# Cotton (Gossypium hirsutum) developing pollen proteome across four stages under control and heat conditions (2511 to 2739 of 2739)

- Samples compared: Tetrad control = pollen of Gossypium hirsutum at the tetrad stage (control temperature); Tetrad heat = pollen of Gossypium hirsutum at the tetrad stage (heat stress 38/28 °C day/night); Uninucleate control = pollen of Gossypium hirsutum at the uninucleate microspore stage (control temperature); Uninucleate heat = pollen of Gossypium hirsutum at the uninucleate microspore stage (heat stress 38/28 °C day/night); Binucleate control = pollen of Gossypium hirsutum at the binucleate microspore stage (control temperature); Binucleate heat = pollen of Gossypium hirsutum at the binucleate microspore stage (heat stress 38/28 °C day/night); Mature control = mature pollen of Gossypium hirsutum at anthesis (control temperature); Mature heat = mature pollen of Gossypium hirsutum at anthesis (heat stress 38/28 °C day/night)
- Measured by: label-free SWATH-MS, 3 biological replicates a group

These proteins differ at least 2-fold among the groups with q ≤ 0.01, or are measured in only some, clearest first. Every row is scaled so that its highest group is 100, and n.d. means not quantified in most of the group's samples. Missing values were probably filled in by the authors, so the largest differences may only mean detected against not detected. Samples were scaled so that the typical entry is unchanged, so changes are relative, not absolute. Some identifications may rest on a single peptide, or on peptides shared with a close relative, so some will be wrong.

Id	Protein	Tetrad control	Tetrad heat	Uninucleate control	Uninucleate heat	Binucleate control	Binucleate heat	Mature control	Mature heat
LOC107953834	Aspartate aminotransferase	29	35	30	53	53	73	100	98
LOC107930173	Uncharacterized protein LOC107930173	100	88	98	56	29	52	26	49
LOC107939768	Acetylornithine deacetylase	27	25	53	43	100	65	42	41
LOC107949067	Protein groES	100	54	50	36	37	36	33	36
LOC107945465	Uncharacterized protein isoform X1	28	24	89	100	61	78	29	31
A0A1U8KQP8		24	40	60	69	100	85	55	75
LOC107912667	Gamma aminobutyrate transaminase 3, chloroplastic	43	46	51	52	79	100	87	94
A0A1U8LK58		38	100	73	77	80	65	64	54
LOC107922074	Glucose-6-phosphate isomerase	35	66	50	100	64	62	91	87
LOC107925008	Probable cinnamyl alcohol dehydrogenase 9 isoform X2	43	45	44	48	75	100	84	79
LOC107910839	Nodal modulator 1	36	100	27	49	40	51	65	52
LOC107957731	phosphoglycerate mutase (2,3-diphosphoglycerate-dependent)	42	31	66	63	40	49	100	84
LOC107941535	Polyadenylate-binding protein	100	61	47	49	28	28	34	40
LOC107954763	14-3-3-like protein GF14 psi	41	35	100	75	53	56	78	87
LOC107963874	60S ribosomal protein L12-3	100	59	78	33	41	34	35	36
LOC107931906	SEC1 family transport protein SLY1	38	61	34	49	50	64	97	100
LOC107954979	Ferredoxin-2, mitochondrial	56	33	36	29	43	58	97	100
LOC107947166	MYG1 protein isoform X1	93	66	85	60	100	56	25	53
LOC107945518	Probable acyl-activating enzyme 18, peroxisomal isoform X1	26	42	55	100	52	65	28	25
LOC107954724	60S ribosomal protein L5	62	100	35	45	49	41	27	26
LOC107924236	Pyruvate dehydrogenase E1 component subunit alpha	31	28	97	100	42	26	74	46
LOC107951445	Signal peptidase complex subunit 2	35	55	49	79	77	93	100	83
LOC107916347	60S ribosomal protein L28-1	66	100	41	49	43	24	55	26
LOC107916399	Mitochondrial import inner membrane translocase subunit TIM23-2	100	85	38	46	51	34	51	45
LOC107941387	Phosphoribulokinase	45	43	51	46	47	44	85	100
LOC107922007	Gamma carbonic anhydrase 1, mitochondrial	100	60	62	61	45	46	66	70
LOC107914157	Methyl-CpG-binding domain-containing protein 11 isoform X1	100	66	30	30	69	30	39	33
MPK18	Mitogen-activated protein kinase	100	99	97	98	91	76	29	31
LOC107891074	Aldo-keto reductase family 4 member C8 isoform X2	32	40	99	85	100	100	83	97
A0A1U8MLN3		70	52	100	89	52	57	30	56
A0A1U8LPJ6		68	67	100	64	64	81	27	34
LOC107891559	ERBB-3 BINDING PROTEIN 1	63	100	53	45	28	34	37	36
LOC107928971	Probable prefoldin subunit 5	89	53	100	70	48	59	43	49
LOC107943593	Eukaryotic translation initiation factor 3 subunit G	100	59	53	37	42	40	59	50
LOC107910342	Serine hydroxymethyltransferase	98	96	61	85	47	57	92	100
LOC107945828	Thioredoxin domain-containing protein PLP3B-like	71	71	39	37	44	40	78	100
LOC107898498	60S ribosomal protein L4	46	100	24	41	41	29	42	33
LOC107917863	Phosphoglycerate kinase	82	100	42	47	43	48	42	43
A0A1U8L7J3		35	35	33	41	78	91	61	100
LOC107951942	Coatomer subunit delta	90	79	100	68	63	57	53	44
LOC107942363	Glycosyltransferase	33	45	84	90	92	100	27	28
LOC107898806	Cell division cycle protein 48 homolog	33	49	67	74	54	79	98	100
LOC107914429	Ras-related protein RABC1-like	25	32	61	85	100	99	52	60
LOC107950715	2-keto-3-deoxy-L-rhamnonate aldolase	46	45	100	71	52	39	41	33
LOC107891758	Splicing factor SF3a60 homolog	76	100	52	57	30	36	32	42
LOC107897616	Thioredoxin H-type	44	40	49	34	70	100	42	56
LOC107894762	ER membrane protein complex subunit 2	62	71	67	91	89	100	52	36
LOC107888950	dihydrolipoyl dehydrogenase	100	84	83	76	73	62	30	43
LOC107920292	Ankyrin repeat domain-containing protein 2B-like	87	60	51	42	74	62	80	100
LOC107902026	Ubiquitin fusion degradation protein 1 homolog isoform X1	100	59	78	59	46	36	88	95
LOC107926542	50S ribosomal protein L12, chloroplastic	100	63	29	38	26	28	86	64
LOC107899069	Eukaryotic translation initiation factor 3 subunit A	30	100	70	66	74	69	92	75
LOC107919019	3-deoxy-8-phosphooctulonate synthase	100	28	82	35	87	67	72	69
A0A1U8N4W6		28	45	88	65	72	69	58	100
LOC107952099	Probable bifunctional methylthioribulose-1-phosphate dehydratase/enolase-phosphatase E1	37	60	100	78	89	84	52	54
LOC107957456	60S ribosomal protein L10	33	87	51	100	76	72	32	31
LOC107934292	phosphoglycolate phosphatase	49	46	33	31	57	25	100	63
LOC107944889	Gamma carbonic anhydrase-like 1, mitochondrial	100	63	59	51	39	38	60	70
LOC107955544	Mitochondrial outer membrane protein porin of 34 kDa	100	69	46	43	42	41	33	35
LOC107889815	Probable steroid-binding protein 3	96	66	100	81	71	73	37	39
LOC107932267	Saposin B-type domain-containing protein	35	48	54	62	43	41	96	100
LOC107927580	glutamate--tRNA ligase	29	75	45	63	77	65	88	100
LOC107925141	Apoptosis inhibitor 5-like protein API5	35	100	52	82	36	54	41	33
LOC107924147	Cytochrome b-c1 complex subunit Rieske, mitochondrial	35	33	47	56	59	55	100	63
D2D330	Lactoylglutathione lyase	56	45	38	39	100	75	55	51
LOC107896456	Dynamin-related protein 12A isoform X1	83	74	100	99	95	90	43	50
LOC107904999	Prolyl-tRNA synthetase associated domain-containing protein 1	100	61	54	45	34	42	28	50
LOC107932879	Golgin candidate 1 isoform X2	27	41	27	30	34	36	71	100
LOC107933579	Protein ABCI7, chloroplastic	37	32	93	100	70	62	35	53
LOC107953284	60S acidic ribosomal protein P2-1	100	69	67	77	91	78	26	31
LOC107953648	Uncharacterized protein LOC107913167	94	65	95	100	69	97	59	34
LOC107933484	Conserved oligomeric Golgi complex subunit 7	41	92	39	72	74	88	83	100
LOC107943502	La-related protein 1C	100	72	58	50	28	48	27	47
LOC107928988	Cyanate hydratase	52	34	41	36	54	52	62	100
LOC107914151	3-isopropylmalate dehydrogenase	81	67	69	53	100	68	37	44
LOC107911653	LOW QUALITY PROTEIN: developmentally-regulated G-protein 3	46	100	38	87	61	82	84	79
LOC107901696	60S ribosomal protein L11	100	90	48	63	60	49	63	40
A0A1U8Q015		27	66	58	74	53	78	100	96
LOC107953821	Pyrroline-5-carboxylate reductase	100	60	76	42	50	43	34	38
LOC107922201	Uridine kinase	43	49	33	44	37	37	52	100
LOC107925079	NADPH-dependent pterin aldehyde reductase	100	71	31	48	33	52	46	43
LOC107918028	Glucose-6-phosphate isomerase	39	59	57	84	83	73	100	72
LOC107960247	Eukaryotic translation initiation factor 4E-1	100	81	65	61	46	37	55	48
LOC107942622	NADH dehydrogenase [ubiquinone] iron-sulfur protein 4, mitochondrial	100	55	73	36	43	44	64	80
LOC107940975	COP9 signalosome complex subunit 8	100	71	81	54	48	57	50	46
LOC107888821	40S ribosomal protein S6	42	100	30	53	48	40	49	54
A0A1U8M0S1		53	37	49	44	35	35	76	100
LOC107938269	SEC12-like protein 2	31	45	37	57	55	63	98	100
LOC107926550	Alpha-soluble NSF attachment protein	94	98	44	61	62	87	91	100
LOC107898536	Ubiquitin domain-containing protein DSK2a isoform X1	100	35	76	50	50	50	48	62
LOC107899003	ATP synthase subunit beta	97	69	53	46	47	44	87	100
LOC107887231	Probable calcium-binding protein CML27	95	91	59	57	95	100	67	43
LOC107934234	14-3-3-like protein A	78	65	100	73	64	78	40	38
LOC107953680	Translation initiation factor IF-3	100	54	37	47	34	34	89	95
LOC107931936	Cytochrome b-c1 complex subunit 6	57	30	88	87	66	100	61	71
LOC107951297	Probable acyl-activating enzyme 1, peroxisomal	34	41	39	52	36	50	90	100
LOC107949806	Small ribosomal subunit protein uS5	53	100	30	51	44	47	54	50
LOC107958927	Trafficking protein particle complex subunit	50	60	91	100	76	84	49	32
LOC107963871	Signal peptidase complex subunit 3	37	53	68	100	36	58	75	74
A0A1U8MA20		46	100	41	42	38	56	31	43
LOC107961044	NADH dehydrogenase [ubiquinone] flavoprotein 2, mitochondrial	100	51	61	48	45	45	65	80
LOC107895022	Tubulin-folding cofactor B	100	66	57	59	55	31	55	78
CSD3s	Superoxide dismutase [Cu-Zn]	74	50	55	40	69	42	67	100
GOX	(S)-2-hydroxy-acid oxidase	100	58	56	43	78	70	78	76
A0A1U8KIE1		29	61	74	96	76	100	97	99
LOC107945603	Vesicle-associated protein 1-3	77	43	79	52	46	38	99	100
LOC107951829	Protein SGT1 homolog	100	85	57	73	39	35	35	72
LOC107901137	60S ribosomal protein L28-2-like	72	100	36	52	34	41	80	57
LOC107948560	thioredoxin-dependent peroxiredoxin	76	79	77	67	100	67	39	42
LOC107928382	Iron-sulfur cluster assembly protein	100	64	68	84	50	74	45	29
A0A1U8IQP3		45	95	60	98	84	100	43	32
A0A1U8PR20		46	100	30	32	29	30	48	55
A0A1U8NBG8		48	54	100	85	79	86	94	69
A0A1U8N5K1		41	72	89	100	87	85	90	80
LOC107905057	14-3-3-like protein B	74	59	100	60	48	59	35	35
LOC107954750	indole-3-glycerol-phosphate synthase	62	74	100	98	53	82	36	43
LOC107946550	Nuclear transport factor 2 isoform X3	98	81	100	76	42	39	74	85
LOC107939699	Ubiquitin carboxyl-terminal hydrolase	100	96	85	82	57	61	48	50
LOC107934354	50S ribosomal subunit assembly factor BipA	100	97	30	50	34	39	40	34
A0A1U8NS26		75	100	92	62	74	31	73	75
LOC107944738	cysteine desulfurase	64	50	100	91	73	73	43	33
LOC107895161	Protein DNA-DAMAGE INDUCIBLE 1	78	65	98	88	100	100	49	53
LOC107905071	Phosphoribosylaminoimidazole-succinocarboxamide synthase, chloroplastic	90	100	91	94	56	72	58	33
LOC107897597	Protein GRIP-like	52	44	36	39	39	47	76	100
LOC107941169	Coatomer subunit epsilon	44	56	47	53	45	57	100	94
LOC107901506	ATP-dependent 6-phosphofructokinase	79	100	74	70	55	61	48	46
LOC107961815	Ras-related protein RABF2b	42	43	39	40	34	54	100	43
LOC107958718	arginine--tRNA ligase	42	100	64	91	65	50	38	40
LOC107959027	60S ribosomal protein L12-3	100	79	73	42	34	58	37	40
LOC107887435	14-3-3 protein 6	61	50	81	56	91	90	92	100
LOC107886581	Uncharacterized protein At4g28440	100	64	63	44	70	64	81	90
A0A1U8P7R5		44	81	45	50	76	63	100	71
LOC107897922	NADH dehydrogenase [ubiquinone] 1 beta subcomplex subunit 10-B-like	88	37	41	37	42	43	73	100
LOC107897716	Red chlorophyll catabolite reductase, chloroplastic isoform X1	100	58	55	41	100	70	66	62
LOC107945707	Mitochondrial outer membrane protein porin 2	88	73	46	42	55	66	83	100
LOC107894008	Damage-control phosphatase At2g17340 isoform X3	44	35	66	85	76	100	80	85
LOC107955090	phosphoserine transaminase	98	62	65	54	56	49	81	100
LOC107924729	Chaperonin CPN60-2, mitochondrial	100	67	51	55	44	47	49	61
LOC107951863	Ubiquitin carboxyl-terminal hydrolase	83	86	100	87	37	45	36	36
LOC107889220	Thioredoxin-like protein Clot	100	69	73	57	52	65	48	55
LOC107886127	Delta-1-pyrroline-5-carboxylate dehydrogenase 12A1, mitochondrial	64	47	91	78	100	97	100	98
A0A1U8JBY0		96	100	80	78	52	63	50	52
A0A1U8I0U0		40	100	41	54	42	64	51	33
A0A1U8NKG7		46	85	55	95	46	50	100	71
LOC107948477	Activator of 90 kDa heat shock protein ATPase homolog	53	43	80	100	43	49	42	46
LOC107909095	26S proteasome non-ATPase regulatory subunit 12 homolog A	35	79	73	88	67	100	43	43
LOC107907130	Glycylpeptide N-tetradecanoyltransferase	82	78	100	88	67	59	52	45
A0A1U8NFU0		49	94	89	100	84	72	77	71
LOC107945993	Vacuolar protein sorting-associated protein 51 homolog	35	66	37	50	47	52	100	94
LOC107927784	dihydroxy-acid dehydratase	59	100	50	82	90	61	42	42
LOC107914012	Mitochondrial phosphate carrier protein 3, mitochondrial	43	100	38	74	91	88	40	32
LOC107913432	Gamma carbonic anhydrase-like 1, mitochondrial	100	56	71	48	44	50	58	59
LOC107958403	RNA helicase	45	63	87	68	66	68	95	100
LOC107928405	SKP1-like protein	100	56	99	65	98	67	54	40
rbcL	Ribulose bisphosphate carboxylase large chain	100	99	100	72	61	65	57	50
LOC107960080	Mitochondrial outer membrane protein porin of 36 kDa	100	77	57	43	56	53	71	66
LOC107918454	Chalcone-flavonone isomerase family protein	97	100	68	69	63	60	40	35
LOC107961834	Small ribosomal subunit protein uS2	64	42	100	94	54	52	40	36
A0A1U8JDM2		46	54	53	62	49	58	89	100
LOC107922523	Outer envelope pore protein 16-3, chloroplastic/mitochondrial	100	54	43	48	58	62	94	72
LOC107958883	Uncharacterized protein isoform X1	64	54	100	68	52	49	42	46
A4L9I4	Putative caffeic acid methyltransferase	40	40	54	59	100	82	59	56
LOC107944187	Cell division cycle protein 48 homolog	42	39	67	67	76	68	100	75
LOC107945987	proline--tRNA ligase	45	71	68	81	100	64	54	43
LOC107913678	Uncharacterized protein isoform X2	80	37	52	48	46	53	98	100
LOC107886728	Ubiquitin thioesterase	62	85	98	100	64	66	56	37
LOC107962779	60S ribosomal protein L12-3	100	63	77	39	52	39	59	48
LOC107923836	Probable NADH dehydrogenase [ubiquinone] 1 alpha subcomplex subunit 5, mitochondrial isoform X1	100	64	52	50	53	50	87	89
LOC107889240	NADH-cytochrome b5 reductase	43	35	51	45	37	36	100	85
LOC107960300	Polyadenylate-binding protein-interacting protein 3 isoform X1	100	84	60	51	54	46	42	38
LOC107934172	Deaminated glutathione amidase, chloroplastic/cytosolic	60	39	100	70	88	70	56	39
LOC107914252	protein-serine/threonine phosphatase	45	73	80	99	100	92	50	51
LOC107957386	Chorismate synthase	91	93	100	99	71	63	45	44
LOC107955607	E2 ubiquitin-conjugating enzyme	74	41	100	63	62	76	99	74
LOC107934138	14-3-3-like protein	64	46	100	67	64	57	68	66
LOC107905806	Uncharacterized protein At4g28440	100	82	59	47	45	46	54	58
LOC107899689	Tetratricopeptide repeat protein 1	75	85	37	59	66	100	65	86
LOC107895269	Proton pump-interactor 1	91	100	80	44	40	42	56	58
LOC107948790	E2 ubiquitin-conjugating enzyme	78	38	100	66	57	58	48	77
LOC107936510	Fatty-acid-binding protein 1	89	90	51	82	92	100	65	46
LOC107951835	ER membrane protein complex subunit 10	100	79	88	83	50	53	68	74
LOC107940259	ATPase family AAA domain-containing protein 3-B	100	76	41	47	47	61	59	62
LOC107920188	Transmembrane emp24 domain-containing protein p24delta9	46	42	100	100	59	63	98	76
LOC107889047	Acetylornithine aminotransferase, mitochondrial	96	81	100	79	70	73	46	59
A0A1U8MT87		81	80	49	54	42	37	100	71
LOC107948643	Thioredoxin	72	52	62	37	100	67	70	65
A0A1U8N4I9		100	74	86	69	41	54	41	60
LOC107926331	Activator of Hsp90 ATPase AHSA1-like N-terminal domain-containing protein	77	67	67	100	41	73	74	72
A0A1U8PTY1		80	95	93	100	68	66	41	47
LOC107928218	Uncharacterized protein LOC107925677	100	69	66	63	46	64	39	38
LOC107920377	14-3-3-like protein	94	73	42	43	52	43	98	100
LOC107953791	Signal recognition particle receptor subunit alpha-like	45	82	43	66	55	76	97	100
LOC107904686	ERAD-associated E3 ubiquitin-protein ligase component HRD3A	45	69	47	76	42	43	100	97
LOC107927982	L-ascorbate peroxidase	100	93	57	81	48	58	66	58
LOC107945027	diaminopimelate decarboxylase	100	83	45	55	45	47	49	58
LOC107898789	GTP cyclohydrolase II	92	77	73	52	46	48	100	88
LOC107922043	Transmembrane emp24 domain-containing protein p24beta2	67	76	78	100	46	51	61	50
LOC107930951	40S ribosomal protein S13	71	94	39	52	62	51	100	73
LOC107959985	Fructose-bisphosphate aldolase	66	42	100	71	87	86	51	44
LOC107893400	ATP-dependent zinc metalloprotease FTSH 4, mitochondrial	100	91	64	88	50	52	46	50
LOC107963730	Acetyl-CoA acetyltransferase, cytosolic 1 isoform X1	47	45	96	100	83	87	86	96
LOC107962421	14-3-3-like protein	72	45	61	44	57	58	100	86
LOC107936067	Ran-binding protein 1 homolog a	100	77	48	46	61	56	56	43
LOC107932085	Protein phosphatase 1 regulatory inhibitor subunit PPP1R7 homolog	86	47	84	73	77	87	97	100
LOC121209837	E2 ubiquitin-conjugating enzyme	77	52	100	79	46	55	53	57
LOC107900646	Ketol-acid reductoisomerase, chloroplastic	64	99	88	96	71	100	56	48
LOC107925452	Ubiquitin domain-containing protein DSK2a	100	50	73	54	43	42	42	45
LOC107903835	Obg-like ATPase 1	100	97	63	56	51	49	49	45
LOC107936421	Eukaryotic translation initiation factor 2 subunit alpha homolog	50	84	70	62	100	72	88	46
LOC107895267	Probable bifunctional methylthioribulose-1-phosphate dehydratase/enolase-phosphatase E1 isoform X1	83	68	98	93	100	93	75	44
LOC107958732	Vacuolar protein sorting-associated protein 32 homolog 2-like	100	48	62	54	65	57	89	100
LOC107961684	Chaperone protein ClpB4, mitochondrial isoform X1	59	100	62	83	43	47	63	72
A0A1U8M1B7		48	74	63	100	93	89	54	49
LOC107895113	FAM10 family protein At4g22670	62	79	56	49	50	52	100	96
LOC107963780	GMP synthase [glutamine-hydrolyzing]	42	100	80	75	73	73	62	46
LOC107931074	Vesicle transport protein	42	78	64	52	49	66	97	100
LOC107904383	Prefoldin subunit 1	95	49	100	46	57	60	45	57
A0A1U8LB79		63	80	46	100	53	90	52	62
LOC107957186	60S ribosomal protein L38 isoform X2	100	64	80	56	63	46	83	67
LOC107906348	mitogen-activated protein kinase kinase	54	60	80	95	52	46	85	100
A0A1U8MWW2		74	90	96	100	65	76	44	44
LOC107959926	glutamine--tRNA ligase	46	100	68	73	59	77	65	57
LOC107886901	Alanine--tRNA ligase	47	86	80	81	83	79	80	100
LOC107930823	aspartate--tRNA ligase	48	74	69	100	94	92	61	62
LOC107914238	Isocitrate dehydrogenase [NADP]	69	73	46	61	57	68	100	89
LOC107894122	Diacylglycerol kinase	65	99	47	58	49	55	96	100
LOC107957379	Probable acetyltransferase NATA1-like	50	52	100	95	60	47	52	56
A0A1U8JET2		57	49	100	77	86	62	73	62
LOC107897277	Signal recognition particle 54 kDa protein	81	100	49	72	56	59	58	53